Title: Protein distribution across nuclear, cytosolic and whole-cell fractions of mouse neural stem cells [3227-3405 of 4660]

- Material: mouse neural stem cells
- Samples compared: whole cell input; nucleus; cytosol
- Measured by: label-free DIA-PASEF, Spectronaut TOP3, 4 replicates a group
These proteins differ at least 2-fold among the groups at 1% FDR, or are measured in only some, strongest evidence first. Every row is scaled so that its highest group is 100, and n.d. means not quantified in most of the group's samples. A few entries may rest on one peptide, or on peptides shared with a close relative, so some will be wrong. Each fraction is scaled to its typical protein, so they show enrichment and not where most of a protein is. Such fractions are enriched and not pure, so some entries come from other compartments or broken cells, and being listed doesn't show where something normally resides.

Znf146 (Zinc finger protein OZF): whole cell input = 45, nucleus = 100, cytosol = 35; Ebf1 (Transcription factor COE1): whole cell input = 24, nucleus = 100, cytosol = n.d.; Skt (Sickle tail protein): whole cell input = 37, nucleus = 100, cytosol = 43; Mvb12b (Multivesicular body subunit 12B): whole cell input = 100, nucleus = 39, cytosol = 80; Sema7a (Semaphorin-7A): whole cell input = 28, nucleus = 100, cytosol = 43; Cenpu (Centromere protein U): whole cell input = 38, nucleus = 100, cytosol = 30; Braf (Serine/threonine-protein kinase B-raf): whole cell input = 64, nucleus = 27, cytosol = 100; Tipin (TIMELESS-interacting protein): whole cell input = 61, nucleus = 37, cytosol = 100; Mettl21A (Protein N-lysine methyltransferase METTL21A): whole cell input = 70, nucleus = 37, cytosol = 100; Ca13 (Carbonic anhydrase 13): whole cell input = 43, nucleus = n.d., cytosol = 100; Slu7 (Pre-mRNA-splicing factor SLU7): whole cell input = 39, nucleus = 100, cytosol = 36; Eif4g1 (Eukaryotic translation initiation factor 4 gamma 1): whole cell input = 84, nucleus = 43, cytosol = 100; Flad1 (FAD synthase): whole cell input = 49, nucleus = 34, cytosol = 100; Kif1c (Kinesin-like protein KIF1C): whole cell input = 63, nucleus = 35, cytosol = 100; Hspa12b (Heat shock 70 kDa protein 12B): whole cell input = 66, nucleus = 100, cytosol = 38; Nynrin (Protein NYNRIN): whole cell input = 61, nucleus = 37, cytosol = 100; Usp36 (Ubiquitin carboxyl-terminal hydrolase 36): whole cell input = 33, nucleus = 100, cytosol = 30; Ap2a2 (AP-2 complex subunit alpha-2): whole cell input = 56, nucleus = 100, cytosol = 41; Dync1li1 (Cytoplasmic dynein 1 light intermediate chain 1): whole cell input = 71, nucleus = 37, cytosol = 100; Six4 (Homeobox protein SIX4): whole cell input = 50, nucleus = 100, cytosol = 32; Opa3 (Optic atrophy 3 protein homolog): whole cell input = 64, nucleus = 100, cytosol = 30; Smo (Protein smoothened): whole cell input = 53, nucleus = 100, cytosol = 29; Mdk (Midkine): whole cell input = 58, nucleus = 38, cytosol = 100; Fam193a (Protein FAM193A): whole cell input = 87, nucleus = 39, cytosol = 100; Dynlrb1 (Dynein light chain roadblock-type 1): whole cell input = 79, nucleus = 29, cytosol = 100; Tagln2 (Transgelin-2): whole cell input = 91, nucleus = 27, cytosol = 100; Itgb1 (Integrin beta-1): whole cell input = 84, nucleus = 100, cytosol = 34; Gdap1l1 (Ganglioside-induced differentiation-associated protein 1-like 1): whole cell input = 80, nucleus = 28, cytosol = 100.
Tmem138 (Transmembrane protein 138): whole cell input = 32, nucleus = 100, cytosol = n.d.; Tmem201 (Transmembrane protein 201): whole cell input = 30, nucleus = 100, cytosol = n.d.; Actr5 (Actin-related protein 5): whole cell input = 40, nucleus = 100, cytosol = 53; Usp6nl (USP6 N-terminal-like protein): whole cell input = 39, nucleus = 100, cytosol = 29; Lsg1 (Large subunit GTPase 1 homolog): whole cell input = 47, nucleus = 100, cytosol = 18; Jam3 (Junctional adhesion molecule C): whole cell input = 82, nucleus = 100, cytosol = 35; Cdh11 (Cadherin-11): whole cell input = 56, nucleus = 100, cytosol = 37; Cggbp1 (CGG triplet repeat-binding protein 1): whole cell input = 61, nucleus = 100, cytosol = 37; Naa11 (N-alpha-acetyltransferase 11): whole cell input = 49, nucleus = 29, cytosol = 100; Farp2 (FERM, ARHGEF and pleckstrin domain-containing protein 2): whole cell input = 45, nucleus = 100, cytosol = 31; Prxl2a (Peroxiredoxin-like 2A): whole cell input = 89, nucleus = 100, cytosol = 29; Tmem209 (Transmembrane protein 209): whole cell input = 36, nucleus = 100, cytosol = n.d.; Washc3 (WASH complex subunit 3): whole cell input = 91, nucleus = 41, cytosol = 100; Tmem231 (Transmembrane protein 231): whole cell input = 44, nucleus = 100, cytosol = 29; Bsdc1 (BSD domain-containing protein 1): whole cell input = 100, nucleus = 35, cytosol = 74; Taf10 (Transcription initiation factor TFIID subunit 10): whole cell input = 43, nucleus = 100, cytosol = 38; Prpf3 (U4/U6 small nuclear ribonucleoprotein Prp3): whole cell input = 40, nucleus = 100, cytosol = 45; Rprd1a (Regulation of nuclear pre-mRNA domain-containing protein 1A): whole cell input = 48, nucleus = 100, cytosol = 36; Erlin1 (Erlin-1): whole cell input = 100, nucleus = 77, cytosol = 27; Vps16 (Vacuolar protein sorting-associated protein 16 homolog): whole cell input = 68, nucleus = 41, cytosol = 100; Washc1 (WASH complex subunit 1): whole cell input = 82, nucleus = 39, cytosol = 100; Pdlim5 (PDZ and LIM domain protein 5): whole cell input = 100, nucleus = 37, cytosol = 85; Stat2 (Signal transducer and activator of transcription 2): whole cell input = 70, nucleus = 31, cytosol = 100; F2r (Proteinase-activated receptor 1): whole cell input = 100, nucleus = 72, cytosol = 29; Znf629 (Zinc finger protein 629): whole cell input = 41, nucleus = 100, cytosol = 40; Akap13 (A-kinase anchor protein 13): whole cell input = 61, nucleus = 40, cytosol = 100; Crabp2 (Cellular retinoic acid-binding protein 2): whole cell input = 50, nucleus = 20, cytosol = 100; Wdtc1 (WD and tetratricopeptide repeats protein 1): whole cell input = 66, nucleus = 41, cytosol = 100.
Tor1b (Torsin-1B): whole cell input = 97, nucleus = 100, cytosol = 31; Med16 (Mediator of RNA polymerase II transcription subunit 16): whole cell input = 54, nucleus = 100, cytosol = 42; Maco1 (Macoilin): whole cell input = 75, nucleus = 34, cytosol = 100; Kcna3 (Potassium voltage-gated channel subfamily A member 3): whole cell input = 99, nucleus = 100, cytosol = 18; Man2a2 (Alpha-mannosidase 2x): whole cell input = 58, nucleus = 100, cytosol = 31; Dip2a (Disco-interacting protein 2 homolog A): whole cell input = 78, nucleus = 40, cytosol = 100; Gapvd1 (GTPase-activating protein and VPS9 domain-containing protein 1): whole cell input = 79, nucleus = 41, cytosol = 100; Reep2 (Receptor expression-enhancing protein 2): whole cell input = 55, nucleus = 100, cytosol = 42; Odf2 (Outer dense fiber protein 2): whole cell input = 55, nucleus = 100, cytosol = 41; Get1 (Guided entry of tail-anchored proteins factor 1): whole cell input = 100, nucleus = 82, cytosol = 27; Smtn (Smoothelin): whole cell input = 44, nucleus = 100, cytosol = 34; Vrk2 (Serine/threonine-protein kinase VRK2): whole cell input = 55, nucleus = 100, cytosol = 31; Mms22l (Protein MMS22-like): whole cell input = 46, nucleus = 100, cytosol = 42; Tbc1d10b (TBC1 domain family member 10B): whole cell input = 42, nucleus = 100, cytosol = 36; Klhdc3 (Kelch domain-containing protein 3): whole cell input = 61, nucleus = 35, cytosol = 100; Tada1 (Transcriptional adapter 1): whole cell input = 45, nucleus = 100, cytosol = 38; Slc25a14 (Brain mitochondrial carrier protein 1): whole cell input = 100, nucleus = 19, cytosol = 24; Washc2 (WASH complex subunit 2): whole cell input = 79, nucleus = 36, cytosol = 100; Cep41 (Centrosomal protein of 41 kDa): whole cell input = 63, nucleus = 100, cytosol = 41; Trmt10a (tRNA methyltransferase 10 homolog A): whole cell input = 42, nucleus = n.d., cytosol = 100; Gnl2 (Nucleolar GTP-binding protein 2): whole cell input = 66, nucleus = 37, cytosol = 100; Mnd1 (Meiotic nuclear division protein 1 homolog): whole cell input = 39, nucleus = 100, cytosol = 41; Enox2 (Ecto-NOX disulfide-thiol exchanger 2): whole cell input = 32, nucleus = 100, cytosol = 46; Magi2 (Membrane-associated guanylate kinase, WW and PDZ domain-containing protein 2): whole cell input = 33, nucleus = 100, cytosol = 34; Fam120c (Constitutive coactivator of PPAR-gamma-like protein 2): whole cell input = 53, nucleus = 34, cytosol = 100; Mospd1 (Motile sperm domain-containing protein 1): whole cell input = 66, nucleus = 100, cytosol = 20; Gpatch1 (G patch domain-containing protein 1): whole cell input = 43, nucleus = 100, cytosol = 38; Hdlbp (Vigilin): whole cell input = 70, nucleus = 46, cytosol = 100.
Rfx2 (DNA-binding protein RFX2): whole cell input = 30, nucleus = 100, cytosol = n.d.; Mid1 (E3 ubiquitin-protein ligase Midline-1): whole cell input = 61, nucleus = 31, cytosol = 100; Csnk1g3 (Casein kinase I isoform gamma-3): whole cell input = 47, nucleus = 100, cytosol = 37; Mcrs1 (Microspherule protein 1): whole cell input = 30, nucleus = 100, cytosol = 27; Arhgap35 (Rho GTPase-activating protein 35): whole cell input = 91, nucleus = 45, cytosol = 100; Fbh1 (F-box DNA helicase 1): whole cell input = 68, nucleus = 28, cytosol = 100; Dbt (Lipoamide acyltransferase component of branched-chain alpha-keto acid dehydrogenase complex, mitochondrial): whole cell input = 53, nucleus = 100, cytosol = 32; Smco4 (Single-pass membrane and coiled-coil domain-containing protein 4): whole cell input = 64, nucleus = 100, cytosol = 33; Foxm1 (Forkhead box protein M1): whole cell input = 52, nucleus = 100, cytosol = 34; Stard5 (StAR-related lipid transfer protein 5): whole cell input = 48, nucleus = 27, cytosol = 100; Nf2 (Merlin): whole cell input = 57, nucleus = 100, cytosol = 41; Epha3 (Ephrin type-A receptor 3): whole cell input = 63, nucleus = 100, cytosol = 33; Tceal1 (Transcription elongation factor A protein-like 1): whole cell input = 48, nucleus = n.d., cytosol = 100; Lrrc57 (Leucine-rich repeat-containing protein 57): whole cell input = 100, nucleus = 51, cytosol = 34; Zfand2b (AN1-type zinc finger protein 2B): whole cell input = 77, nucleus = 20, cytosol = 100; Asb7 (Ankyrin repeat and SOCS box protein 7): whole cell input = 34, nucleus = 100, cytosol = n.d.; Cnih4 (Protein cornichon homolog 4): whole cell input = 99, nucleus = 100, cytosol = 32; Ino80c (INO80 complex subunit C): whole cell input = 68, nucleus = 100, cytosol = 25; Ep300 (Histone acetyltransferase p300): whole cell input = 56, nucleus = 100, cytosol = 38; Lrsam1 (E3 ubiquitin-protein ligase LRSAM1): whole cell input = 100, nucleus = 28, cytosol = 86; Rps14 (Small ribosomal subunit protein uS11): whole cell input = 60, nucleus = 33, cytosol = 100; Tradd (Tumor necrosis factor receptor type 1-associated DEATH domain protein): whole cell input = 71, nucleus = 30, cytosol = 100; Alg12 (Dol-P-Man:Man(7)GlcNAc(2)-PP-Dol alpha-1,6-mannosyltransferase): whole cell input = 31, nucleus = 100, cytosol = n.d.; Aggf1 (Angiogenic factor with G patch and FHA domains 1): whole cell input = 63, nucleus = 35, cytosol = 100; Mat1a (S-adenosylmethionine synthase isoform type-1): whole cell input = 35, nucleus = n.d., cytosol = 100; Papolg (Poly(A) polymerase gamma): whole cell input = 63, nucleus = 100, cytosol = 39; Lrrc8b (Volume-regulated anion channel subunit LRRC8B): whole cell input = 54, nucleus = 27, cytosol = 100; Bub1 (Mitotic checkpoint serine/threonine-protein kinase BUB1): whole cell input = 55, nucleus = 26, cytosol = 100.
Ankle2 (Ankyrin repeat and LEM domain-containing protein 2): whole cell input = 74, nucleus = 100, cytosol = 38; Fkbp3 (Peptidyl-prolyl cis-trans isomerase FKBP3): whole cell input = 62, nucleus = 40, cytosol = 100; Nagk (N-acetyl-D-glucosamine kinase): whole cell input = 48, nucleus = 22, cytosol = 100; Rps27 (Small ribosomal subunit protein eS27): whole cell input = 77, nucleus = 40, cytosol = 100; Lsr (Lipolysis-stimulated lipoprotein receptor): whole cell input = 74, nucleus = 100, cytosol = 40; Mfap3 (Microfibril-associated glycoprotein 3): whole cell input = 78, nucleus = 100, cytosol = 35; Hs6st1 (Heparan-sulfate 6-O-sulfotransferase 1): whole cell input = 55, nucleus = 100, cytosol = 26; Pex3 (Peroxisomal biogenesis factor 3): whole cell input = 73, nucleus = 100, cytosol = 36; Bag1 (BAG family molecular chaperone regulator 1): whole cell input = 52, nucleus = 40, cytosol = 100; Me1 (NADP-dependent malic enzyme): whole cell input = 64, nucleus = 33, cytosol = 100; Slc12a7 (Solute carrier family 12 member 7): whole cell input = 71, nucleus = 100, cytosol = 39; Ildr2 (Immunoglobulin-like domain-containing receptor 2): whole cell input = 32, nucleus = 100, cytosol = 55; Eif6 (Eukaryotic translation initiation factor 6): whole cell input = 55, nucleus = 39, cytosol = 100; Cenpi (Centromere protein I): whole cell input = 31, nucleus = 100, cytosol = n.d.; Abt1 (Activator of basal transcription 1): whole cell input = 36, nucleus = 100, cytosol = 51; Zfp91 (E3 ubiquitin-protein ligase ZFP91): whole cell input = 51, nucleus = 100, cytosol = 40; Cnksr3 (Connector enhancer of kinase suppressor of ras 3): whole cell input = 42, nucleus = 100, cytosol = 18; Ube2j1 (Ubiquitin-conjugating enzyme E2 J1): whole cell input = 100, nucleus = 98, cytosol = 32; Tjp1 (Tight junction protein 1): whole cell input = 51, nucleus = 100, cytosol = 41; Chd1 (Chromodomain-helicase-DNA-binding protein 1): whole cell input = 35, nucleus = 100, cytosol = 67; Lpcat1 (Lysophosphatidylcholine acyltransferase 1): whole cell input = 100, nucleus = 68, cytosol = 28; Mpp7 (MAGUK p55 subfamily member 7): whole cell input = 61, nucleus = 100, cytosol = 41; Asb15 (Ankyrin repeat and SOCS box protein 15): whole cell input = 43, nucleus = n.d., cytosol = 100; Relch (RAB11-binding protein RELCH): whole cell input = 100, nucleus = 41, cytosol = 98; Lrriq1 (Leucine-rich repeat- and IQ domain-containing protein 1): whole cell input = 28, nucleus = 100, cytosol = 24; Hmgb1 (High mobility group protein B1): whole cell input = 62, nucleus = 39, cytosol = 100; Trim56 (E3 ubiquitin-protein ligase TRIM56): whole cell input = 58, nucleus = 39, cytosol = 100; Patl1 (Protein PAT1 homolog 1): whole cell input = 80, nucleus = 42, cytosol = 100.
Ebp (3-beta-hydroxysteroid-Delta(8),Delta(7)-isomerase): whole cell input = 77, nucleus = 100, cytosol = 37; Rac2 (Ras-related C3 botulinum toxin substrate 2): whole cell input = 51, nucleus = 100, cytosol = 21; Maoa (Amine oxidase [flavin-containing] A): whole cell input = 82, nucleus = 100, cytosol = 28; Gna11 (Guanine nucleotide-binding protein subunit alpha-11): whole cell input = 71, nucleus = 42, cytosol = 100; Abcd4 (Lysosomal cobalamin transporter ABCD4): whole cell input = 45, nucleus = 100, cytosol = 27; Ddx1 (ATP-dependent RNA helicase DDX1): whole cell input = 59, nucleus = 46, cytosol = 100; Mt3 (Metallothionein-3): whole cell input = 21, nucleus = n.d., cytosol = 100; Sox5 (Transcription factor SOX-5): whole cell input = 49, nucleus = 100, cytosol = 39; Gpd1l (Glycerol-3-phosphate dehydrogenase 1-like protein): whole cell input = 53, nucleus = 30, cytosol = 100; Eml2 (Echinoderm microtubule-associated protein-like 2): whole cell input = 51, nucleus = 29, cytosol = 100; Mapk8ip3 (C-Jun-amino-terminal kinase-interacting protein 3): whole cell input = 71, nucleus = 44, cytosol = 100; Nfkb1 (Nuclear factor NF-kappa-B p105 subunit): whole cell input = 78, nucleus = 40, cytosol = 100; Nsun2 (RNA cytosine C(5)-methyltransferase NSUN2): whole cell input = 51, nucleus = 40, cytosol = 100; Mettl6 (tRNA N(3)-cytidine methyltransferase METTL6): whole cell input = 72, nucleus = 35, cytosol = 100; Esco1 (N-acetyltransferase ESCO1): whole cell input = 30, nucleus = 100, cytosol = n.d.; Med18 (Mediator of RNA polymerase II transcription subunit 18): whole cell input = 41, nucleus = 100, cytosol = 35; Txnl4a (Thioredoxin-like protein 4A): whole cell input = 35, nucleus = 100, cytosol = 47; Chmp5 (Charged multivesicular body protein 5): whole cell input = 100, nucleus = 36, cytosol = 100; Tango6 (Transport and Golgi organization protein 6 homolog): whole cell input = 76, nucleus = 32, cytosol = 100; Anapc11 (Anaphase-promoting complex subunit 11): whole cell input = 77, nucleus = 35, cytosol = 100; Skp1 (S-phase kinase-associated protein 1): whole cell input = 62, nucleus = 41, cytosol = 100; Fdft1 (Squalene synthase): whole cell input = 100, nucleus = 90, cytosol = 32; Slc16a3 (Monocarboxylate transporter 4): whole cell input = 71, nucleus = 100, cytosol = 35; Stk26 (Serine/threonine-protein kinase 26): whole cell input = 77, nucleus = 39, cytosol = 100; Bcs1l (Mitochondrial chaperone BCS1): whole cell input = 69, nucleus = 100, cytosol = 36; Map1lc3b (Microtubule-associated protein 1 light chain 3 beta): whole cell input = 52, nucleus = 32, cytosol = 100; Rbmx2 (RNA-binding motif protein, X-linked 2): whole cell input = 30, nucleus = 100, cytosol = 38; Tdrd7 (Tudor domain-containing protein 7): whole cell input = 100, nucleus = 28, cytosol = 99.
Hmox1 (Heme oxygenase 1): whole cell input = 80, nucleus = 100, cytosol = 38; Lamtor1 (Ragulator complex protein LAMTOR1): whole cell input = 40, nucleus = 100, cytosol = 35; Fam216a (Protein FAM216A): whole cell input = 44, nucleus = n.d., cytosol = 100; Tex9 (Testis-expressed protein 9): whole cell input = 45, nucleus = 33, cytosol = 100; Akap8 (A-kinase anchor protein 8): whole cell input = 43, nucleus = 100, cytosol = 47; Leo1 (RNA polymerase-associated protein LEO1): whole cell input = 40, nucleus = 100, cytosol = 42; Glce (D-glucuronyl C5-epimerase): whole cell input = 70, nucleus = 100, cytosol = 40; Tmx2 (Thioredoxin-related transmembrane protein 2): whole cell input = 100, nucleus = 98, cytosol = 38; Amot (Angiomotin): whole cell input = 50, nucleus = 100, cytosol = 41; Nup37 (Nucleoporin Nup37): whole cell input = 43, nucleus = 100, cytosol = 40; Gtf2h4 (General transcription factor IIH subunit 4): whole cell input = 44, nucleus = 100, cytosol = 39.